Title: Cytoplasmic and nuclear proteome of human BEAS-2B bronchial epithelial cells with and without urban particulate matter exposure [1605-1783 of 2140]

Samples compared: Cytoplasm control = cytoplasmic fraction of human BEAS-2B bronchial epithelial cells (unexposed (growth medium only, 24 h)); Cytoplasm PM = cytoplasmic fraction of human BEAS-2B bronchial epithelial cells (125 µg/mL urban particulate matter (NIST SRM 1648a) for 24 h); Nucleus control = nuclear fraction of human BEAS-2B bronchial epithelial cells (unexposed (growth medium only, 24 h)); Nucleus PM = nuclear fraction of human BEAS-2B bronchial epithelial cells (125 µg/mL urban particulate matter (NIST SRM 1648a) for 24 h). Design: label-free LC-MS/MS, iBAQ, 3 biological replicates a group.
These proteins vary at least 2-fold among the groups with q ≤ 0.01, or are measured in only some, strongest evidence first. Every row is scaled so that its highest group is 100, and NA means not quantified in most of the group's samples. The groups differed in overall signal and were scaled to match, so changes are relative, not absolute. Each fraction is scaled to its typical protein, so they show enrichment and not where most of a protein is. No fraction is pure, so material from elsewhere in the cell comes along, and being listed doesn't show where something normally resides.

symbol	Cytoplasm control	Cytoplasm PM	Nucleus control	Nucleus PM
NACA	100	83	55	44
LONP1	48	58	46	100
RAD23B	80	100	45	48
PLS3	48	48	92	100
CFL1	77	100	39	44
DRG1	46	55	95	100
GNE	33	100	NA	NA
TRIM25	49	48	86	100
RPLP2	66	100	43	42
RPS3	100	99	49	59
KPNA3	54	50	79	100
SLC29A2	100	33	NA	NA
TRIP10	44	54	100	94
ZFYVE21	35	NA	100	92
STAT3	100	78	51	43
EIF2S1	45	55	90	100
VMP1	86	100	32	43
MAD2L1	89	100	74	38
EIF5	44	51	61	100
GRPEL1	34	100	NA	NA
ICAM1	46	100	86	78
ALKBH5	NA	NA	100	30
ATXN1L	NA	NA	100	39
NPLOC4	62	44	85	100
DR1	37	48	100	84
SEC61B	94	100	47	58
STT3B	52	47	100	83
HYPK	42	38	83	100
VMA21	80	100	39	43
LUC7L2	51	39	100	68
RPL24	100	93	55	45
HSPA9	71	100	48	58
YWHAH	100	100	43	56
NRAS	77	100	36	NA
SUSD2	79	37	100	50
DHX29	43	42	100	97
ANPEP	49	50	100	38
VIM	42	63	100	56
YWHAQ	98	100	52	49
PDIA3	77	100	44	57
METAP2	46	40	71	100
SLC35F2	84	100	36	58
MAGT1	38	52	100	84
RPS8	97	100	48	51
LUC7L	43	41	100	46
STXBP2	100	99	37	NA
ATP6V1C1	89	96	45	100
YIF1B	100	87	50	41
PPP3CA	95	100	55	40
AIDA	100	44	NA	NA
BBX	NA	NA	100	36
CUX1	NA	NA	100	61
TMCO1	54	100	49	44
SAFB	NA	NA	52	100
EHD1	59	38	100	75
ZNF326	NA	NA	33	100
CACYBP	57	58	41	100
DLD	100	98	46	53
GMPS	90	100	47	52
P4HA2	100	63	38	56
CTNNA1	63	48	100	84
USP10	39	38	100	88
RABGGTB	37	100	NA	NA
FHOD1	49	39	72	100
UQCRC1	95	100	68	43
THUMPD1	100	88	45	53
NUFIP2	38	40	100	44
FRG1	57	42	100	85
PACSIN3	41	39	100	85
POLD3	42	42	100	86
WDR77	82	100	46	92
SSB	100	74	42	54
COPS7B	100	87	NA	40
WBP11	45	41	100	65
ECH1	61	56	48	100
CCNT1	NA	NA	100	33
LRRC47	41	62	66	100
COL1A1	NA	NA	100	61
SUGP1	NA	NA	100	61
SRP9	100	86	86	48
NOMO3/NOMO2	88	100	51	47
TNS3	100	73	41	44
ABRACL	25	100	NA	NA
RANBP1	65	100	45	56
FARSA	46	62	100	92
FKBP1A	72	100	NA	31
HOOK3	53	45	100	97
YTHDC2	44	48	100	70
PVR	44	100	NA	NA
WBP2	29	100	NA	NA
TXLNA	47	48	100	91
WDR76	NA	NA	100	49
CTTN	55	49	86	100
MED1	NA	NA	100	67
GNB1	100	78	65	45
NT5C	32	100	NA	NA
ATP6V0D1	100	80	NA	44
LSM14B	53	50	100	54
SP3	NA	NA	100	18
CTDSPL2	NA	NA	38	100
CDCA7L	NA	NA	100	45
POLE3	47	54	94	100
PLPBP	100	30	NA	NA
IMP3	NA	NA	100	46
ZFP91	NA	NA	100	53
GATD3	31	100	NA	NA
LAPTM4A	100	43	NA	NA
MEF2D	NA	NA	100	47
RACGAP1	NA	NA	100	51
RCL1	NA	NA	49	100
SH3BGRL	32	100	NA	NA
CDCA2	NA	NA	100	69
RAP2C/RAP2A	100	51	NA	NA
NSD3	NA	NA	100	70
BTF3L4	31	100	NA	NA
RBBP5	NA	NA	100	67
LIG3	NA	NA	73	100
TBL3	NA	NA	72	100
GMPPA	100	45	NA	NA
CENPB	NA	NA	100	40
LIN7C	35	100	NA	NA
PEBP1	66	100	NA	NA
ITPK1	100	56	NA	NA
NUTF2	100	79	39	NA
PRPF40A	NA	NA	100	74
PXN	65	100	NA	NA
NUP153	NA	NA	100	60
MCFD2	40	100	NA	NA
LEMD3	NA	NA	100	75
NOL10	NA	NA	100	48
RIF1	NA	NA	77	100
RPS19	100	74	NA	NA
ABRAXAS2	32	100	NA	NA
BRD3	NA	NA	100	56
PDCD11	NA	NA	76	100
NCBP3	NA	NA	45	100
TOP2A	NA	NA	80	100
NR2F2	NA	NA	100	54
XAB2	NA	NA	100	78
SUGP2	NA	NA	66	100
TMBIM6	100	50	NA	NA
NOC3L	NA	NA	46	100
MRPS7	100	45	NA	NA
NSD2	NA	NA	100	44
SMARCE1	NA	NA	100	78
CREB1	NA	NA	100	49
PRPF38B	NA	NA	100	36
GAA	100	66	NA	NA
USP3	NA	NA	100	48
NRBP1	100	60	NA	NA
PELP1	NA	NA	79	100
NCAPH2	NA	NA	53	100
MRPS28	47	100	NA	NA
NSL1	NA	NA	73	100
KNOP1	NA	NA	100	71
VPS72	NA	NA	100	38
CD9	100	66	NA	NA
MPHOSPH10	NA	NA	100	45
HIKESHI	100	55	NA	NA
PC	100	68	NA	NA
DNPH1	100	44	NA	NA
RBM14	NA	NA	80	100
NAXE	100	55	NA	NA
COX6C	76	100	NA	NA
TOP1	NA	NA	100	85
GTF2H2C/GTF2H2	NA	NA	100	70
HDAC3	NA	NA	100	74
RPRD2	NA	NA	100	61
NUDCD2	71	100	NA	NA
RAD18	NA	NA	100	69
SAMD1	NA	NA	100	62
NDUFS5	59	100	NA	NA
FAH	53	100	NA	NA
NOP14	NA	NA	100	80
INTS11	NA	NA	69	100
TBCA	40	100	NA	NA
UBE2Z	81	100	NA	NA
TERF2IP	NA	NA	81	100
DDAH1	100	52	NA	NA